Protein levels in human HEK293 cells lacking the complex IV subunit COX6B1 or the ATP synthase subunit ATP5F1B, with and without alternative oxidase (rows 1–406 of 813)

HEK293 cells were compared as the parental line and as knockouts of COX6B1 or ATP5F1B. COX6B1 is a structural subunit of cytochrome c oxidase (respiratory complex IV), and ATP5F1B is the catalytic beta subunit of mitochondrial ATP synthase. One set of COX6B1-knockout cells also stably expresses alternative oxidase (AOX) from Aspergillus nidulans, which passes electrons from ubiquinol directly to oxygen and so bypasses complexes III and IV. All lines were grown in medium with uridine, which lets cells with respiratory defects proliferate.

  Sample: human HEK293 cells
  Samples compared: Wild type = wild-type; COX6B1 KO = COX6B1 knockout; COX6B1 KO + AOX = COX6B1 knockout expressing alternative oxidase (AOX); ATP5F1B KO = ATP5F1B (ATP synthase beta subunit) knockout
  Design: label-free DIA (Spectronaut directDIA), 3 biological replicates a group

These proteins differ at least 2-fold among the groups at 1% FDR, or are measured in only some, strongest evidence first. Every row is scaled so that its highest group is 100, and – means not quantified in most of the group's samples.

Gene	Wild type	COX6B1 KO	COX6B1 KO + AOX	ATP5F1B KO
ATP5F1B	100	90	87	<1
MT-CO2	100	<1	19	10
ATP5PO	100	88	84	<1
ATP5PF	100	78	72	4
ATP5PB	100	81	76	3
NDUFA4	100	2	7	12
ATP5F1A	100	81	77	3
ATP5MF	100	77	75	5
HSPB1	3	59	100	72
FLNC	4	16	15	100
MT-CO3	100	3	18	9
ATP5MG	100	89	85	9
CSRP1	7	45	54	100
NDUFA7	100	13	63	5
ANXA1	6	100	92	90
COX6C	100	9	30	17
NDUFS4	100	17	66	10
CA2	100	23	25	8
CAPG	8	76	100	65
ATP5PD	100	83	85	3
COX7C	100	10	40	13
COX5B	100	14	40	15
NDUFA12	100	20	61	11
SLC2A3	12	82	100	50
NDUFB8	100	17	69	13
ATP5ME	100	94	94	15
NDUFB9	100	18	62	14
NDUFV3	100	13	49	13
COX7A2	100	9	23	15
TPM1	12	30	20	100
KHDRBS3	100	36	11	31
CD44	11	29	25	100
NDRG1	100	36	16	20
SCD	100	13	26	14
PPP1R18	17	60	63	100
COX6A1	100	–	–	9
NES	14	23	23	100
NDUFV1	100	17	59	19
NDUFB4	100	24	70	15
ATP5F1D	100	82	80	20
NDUFS1	100	17	62	19
ENPEP	42	56	15	100
PDLIM7	20	33	27	100
CALD1	23	59	48	100
MGME1	100	16	19	29
FLNA	18	33	26	100
CYP2S1	26	35	19	100
NEXN	15	45	37	100
SPINT2	100	13	69	86
NDUFS6	100	18	59	18
MT-ND1	100	25	61	20
ANXA3	19	79	85	100
GPT2	90	39	17	100
NDUFA10	100	35	74	22
MT-ND2	100	35	71	20
NDUFV2	100	23	60	24
FHL2	14	27	31	100
COX19	83	26	94	100
CSRP2	25	100	100	84
NDUFAF5	100	28	20	70
TST	100	24	33	34
LMO7	23	77	72	100
ERAP2	24	58	90	100
NDUFS5	100	30	62	24
EPPK1	25	37	24	100
GSN	24	70	76	100
S100A11	31	79	72	100
GPRC5A	25	53	67	100
ERAL1	100	18	50	31
GUSB	27	70	100	81
MT-ND4	100	23	69	–
NDUFA6	100	30	64	28
ACOX3	–	32	19	100
SDSL	23	54	57	100
S100A10	26	61	67	100
DLD	100	29	82	44
NEFM	20	70	100	–
SCIN	30	60	100	38
APOOL	29	36	53	100
TGFB1	16	–	14	100
GLA	100	39	29	53
POU3F2	100	30	–	17
IFITM3	58	24	100	34
VIM	29	77	74	100
KRT18	22	35	37	100
GLUL	43	100	92	28
PSMD5	31	100	84	62
SULT1A1	25	62	100	80
TPM2	23	47	39	100
LGALS1	25	72	100	75
MKKS	100	30	33	54
KRT8	23	31	33	100
DDX28	100	–	35	27
NDUFC2	100	31	73	28
CNN2	26	57	61	100
GJA1	100	23	37	44
NDUFS7	100	33	59	53
AMOT	100	25	19	22
COQ6	100	29	46	34
FAR2	100	22	51	38
SELENBP1	30	66	100	38
CRAT	47	85	100	30
ADAMTS1	30	92	100	12
NDUFS8	100	32	55	49
COQ5	100	30	42	39
FER	17	47	54	100
SLC6A6	100	20	22	49
ANXA2	29	66	71	100
FADS1	100	15	53	46
PRNP	100	31	52	90
ALAS1	64	68	25	100
ATP5F1C	100	83	80	28
ITGA3	21	34	44	100
NME4	100	–	22	–
NDUFB7	100	32	65	23
TP53	100	32	31	62
TPM4	34	69	60	100
GPC3	100	34	72	18
PYCR1	93	100	43	30
PDLIM3	33	46	47	100
ZYX	27	59	53	100
FTH1	34	41	100	29
ENO2	30	69	100	57
TUBA4A	25	75	53	100
KRT19	43	31	40	100
OPTN	32	66	100	81
ACADVL	31	66	49	100
HLA-C	69	25	100	99
NDUFS2	100	36	55	49
RBBP9	100	30	25	54
NOA1	100	29	34	48
NDUFB1	100	31	75	28
NOTCH3	24	46	64	100
TCEAL3	26	50	96	100
NDUFA13	100	28	65	32
ATF3	26	100	51	93
NDUFS3	100	34	54	47
ARHGEF1	66	40	39	100
ASS1	23	78	49	100
GTPBP10	100	26	50	31
COQ9	100	36	41	47
POFUT2	34	98	100	69
ACSS1	100	–	22	–
MRPS12	100	31	42	39
JUN	27	100	49	75
ABCD1	43	32	35	100
MRM2	100	41	39	25
S100A13	23	65	81	100
ITGAV	35	37	45	100
MRPL52	100	35	54	29
MYH9	36	55	43	100
TMBIM6	34	72	69	100
FAR1	100	27	38	31
COQ8B	100	53	30	51
MRPS26	100	34	41	40
PPTC7	100	24	–	48
SDHAF1	100	–	29	82
NDUFC1	100	34	68	31
NDUFA5	100	37	54	52
MYH11	36	56	45	100
EEF1A2	33	49	61	100
GAP43	–	17	–	100
NUSAP1	32	100	71	49
FADS2	100	–	29	34
TRMT6	100	40	32	78
MRC2	–	29	32	100
TAMM41	100	37	38	69
SLC7A5	100	65	26	40
MGMT	100	25	53	65
SLC2A1	34	67	56	100
NDUFAF4	100	47	41	80
TRAP1	100	45	38	60
LAMB2	32	53	100	86
HMOX1	29	62	54	100
SYNM	33	100	90	63
PSRC1	26	86	100	38
COQ7	100	48	36	54
TAGLN2	39	98	99	100
GNG10	100	31	38	37
NDUFA2	100	35	72	30
THEM6	100	45	45	31
DCK	41	97	100	74
FECH	100	38	48	84
QPRT	35	44	100	46
CPS1	32	39	57	100
CHSY3	100	30	61	21
PLIN3	40	92	100	84
SLC1A3	100	39	38	26
GGT1	27	88	100	76
NDFIP2	93	28	100	65
ESF1	100	50	36	65
PALLD	39	66	64	100
NDUFA8	100	38	65	38
GSTT2B	34	62	100	46
FTL	39	44	100	36
SPECC1	36	49	54	100
EPDR1	33	52	81	100
SKI	100	47	80	21
COQ8A	100	38	30	36
SELENOH	30	100	82	93
ITGA1	34	69	100	100
AS3MT	32	69	100	61
CD63	31	56	100	55
CYBA	100	26	44	36
UQCC4	100	40	37	52
CRABP2	–	29	49	100
KLC3	34	65	83	100
MRM3	100	43	41	66
AHNAK2	36	30	35	100
CD109	34	58	80	100
GADD45GIP1	100	45	60	36
GAA	35	62	60	100
RNF149	100	25	84	58
CHCHD4	100	47	42	86
SVIL	40	68	56	100
TTYH3	47	33	100	26
ISCA2	100	38	45	74
MRRF	100	40	39	60
COL4A2	41	40	36	100
TMEM230	94	34	50	100
HDHD5	100	49	38	39
TARBP1	100	38	36	48
SERPINB1	35	77	100	87
AUH	100	41	35	58
CHCHD1	100	38	59	35
SPINT1	31	48	64	100
SFN	27	87	100	92
ANLN	33	100	87	88
IREB2	100	30	55	46
P4HA2	34	47	44	100
MRPS17	100	38	44	46
YAP1	38	100	96	94
EML2	40	83	100	90
MRPS25	100	40	47	50
CD99	90	69	100	30
ETHE1	37	34	36	100
MYOF	–	33	22	100
SH3BGRL3	42	89	100	76
PPIC	41	40	49	100
ZCCHC3	100	43	36	56
UQCC2	100	40	44	41
MRPS18B	100	37	51	48
KIF2C	39	100	74	71
LBH	30	46	80	100
MCAM	37	41	53	100
TSPAN6	100	31	88	54
UQCC1	100	35	37	37
DTD1	100	45	40	84
SCO1	100	48	44	85
C8orf82	100	54	50	34
SCARB2	45	84	87	100
NDUFB5	100	41	89	41
CSTB	52	79	100	43
MRPL49	100	42	54	35
ACTN1	37	50	47	100
CDCA7L	100	29	56	46
SLC38A2	100	29	52	36
COQ10B	37	100	43	64
PPCDC	34	100	100	63
GRN	81	32	100	82
MYO5B	33	39	33	100
KIFC1	42	100	74	72
EPCAM	56	36	46	100
TMEM59	100	25	95	58
POU3F3	100	97	93	26
RBP7	34	67	88	100
MAN2B1	44	84	97	100
ATF6	69	27	74	100
TUBB6	40	92	100	92
ETFDH	100	39	70	62
NIBAN1	39	87	98	100
MRPL14	100	40	63	40
MAN2B2	38	54	71	100
MRPL18	100	39	55	39
PIMREG	31	100	64	57
UQCRB	100	54	98	43
STOM	39	61	100	60
IBA57	100	46	43	58
EARS2	100	41	44	54
SLC23A2	100	29	40	74
CRABP1	29	70	60	100
SLC6A15	100	49	38	74
MRPS18A	100	39	59	39
MRPL58	100	46	61	39
BOLA3	100	41	42	79
NDFIP1	100	31	74	45
IL1RAP	32	65	67	100
MRPL55	100	41	50	40
ANXA4	41	93	82	100
FN1	25	39	46	100
PPP1R13L	34	46	43	100
BACE2	100	31	83	51
NEU1	100	38	86	65
MYL12B/MYL12A	45	64	51	100
RAB3B	37	63	100	63
NDUFA9	100	45	69	44
MRPL19	100	40	60	39
SPARC	33	35	69	100
GPX4	38	77	100	46
MRPS23	100	41	51	40
GDI1	45	91	100	69
NLE1	100	55	42	66
MRM1	100	45	53	37
KIAA1217	32	58	73	100
APRT	100	59	55	39
MRPL17	100	44	61	39
MYH14	41	62	75	100
CREG1	66	41	100	51
MRPS34	100	44	48	51
NAPRT	43	100	97	61
PRORP	100	35	48	41
NEO1	100	35	77	38
PKIB	39	100	93	88
COQ3	100	42	41	43
OCIAD2	43	36	76	100
MTFP1	100	57	43	51
MEGF8	74	29	57	100
NKX2-4	100	51	48	29
NUBPL	100	36	52	46
TMEM185B	100	35	86	64
MRPL27	100	39	60	41
MRPS7	100	36	58	47
MRPL11	100	50	65	41
CPQ	34	68	100	39
CCN2	–	26	35	100
COX4I1	100	46	58	46
RIPK1	39	78	100	89
ACTBL2	28	35	33	100
FKBP11	41	52	38	100
EDIL3	65	42	100	100
ITM2C	68	34	100	79
SLC7A6	100	37	36	57
FOSL2	–	59	30	100
NUCB1	100	38	70	79
MRPS6	100	41	47	41
MRPL30	100	39	59	38
LONP2	64	56	41	100
DPYSL3	57	60	46	100
GALE	41	74	100	70
MRPL28	100	43	58	41
UQCRC2	100	52	89	47
SCARB1	100	43	68	42
PDIA5	44	100	93	95
MRPL45	100	41	56	42
PRC1	45	100	69	76
NDUFAF3	100	53	45	79
SEPTIN10	43	90	100	90
RAB32	44	84	94	100
MRPS5	100	40	58	48
ROBO1	100	31	62	66
UAP1L1	56	69	100	42
AHNAK	42	64	59	100
FHL3	38	69	61	100
GPNMB	–	47	100	40
DPH1	100	42	40	56
MRPL23	100	46	61	43
SLC1A5	100	52	37	62
TYMS	48	76	100	43
ARPC1A	100	53	49	95
PRAF2	43	92	100	89
MRPS2	100	45	55	50
MFGE8	70	41	100	69
MRPL54	100	46	52	44
ACYP1	76	90	100	47
MRPS22	100	45	53	56
MRPL34	100	48	60	37
GTPBP6	100	45	54	36
ATXN7L3B	100	–	50	38
MRPL24	100	46	63	48
SDHAF4	40	96	79	100
MRPL3	100	46	59	42
MYL6	48	71	63	100
STEAP3	100	37	61	71
MPP2	100	39	37	83
SDF2	42	66	68	100
ARHGEF6	44	79	100	67
SCML1	100	34	33	44
SV2A	46	86	100	92
ANKRD39	94	22	100	64
MALSU1	100	38	54	45
PDXK	44	86	100	67
SERPINH1	45	51	52	100
IDI1	100	50	84	42
TNFRSF10A	100	55	68	40
CRYAB	–	27	100	98
TSPYL1	100	32	55	58
ATRN	100	36	59	65
CTSB	39	71	74	100
MRPL13	100	45	65	44
CDKN2AIPNL	100	37	45	47
ADISSP	100	49	44	45
MRPL21	100	43	62	43
MTARC1	100	41	60	40
APOE	39	43	100	98
MRPS15	100	46	61	54
MRPS24	100	46	59	60
GALC	100	–	38	95
DIAPH3	42	73	88	100
FASTKD5	100	41	39	47
SPECC1L	40	65	54	100
ALKBH2	100	71	31	47
MRPS27	100	44	51	55
NOL12	100	59	38	50
LGALS3BP	97	45	63	100
UBE2L6	–	34	100	76
MRPL41	100	48	61	43

ATP synthase subunits fall to 1–15% of their highest level in the ATP5F1B knockout, and cytochrome c oxidase subunits such as MT-CO2, MT-CO3 and NDUFA4 are lowest in the COX6B1 knockout. AOX expression partly restores complex I subunits (NDUFS4, NDUFA7, NDUFB8) and, to a lesser degree, complex IV subunits; complex IV subunits are also reduced in the ATP5F1B knockout. The knockouts are separately derived clones, so the much higher levels of HSPB1, ANXA1 and CAPG in every knockout line than in the parental cells may reflect clonal differences as well as a shared response to OXPHOS deficiency.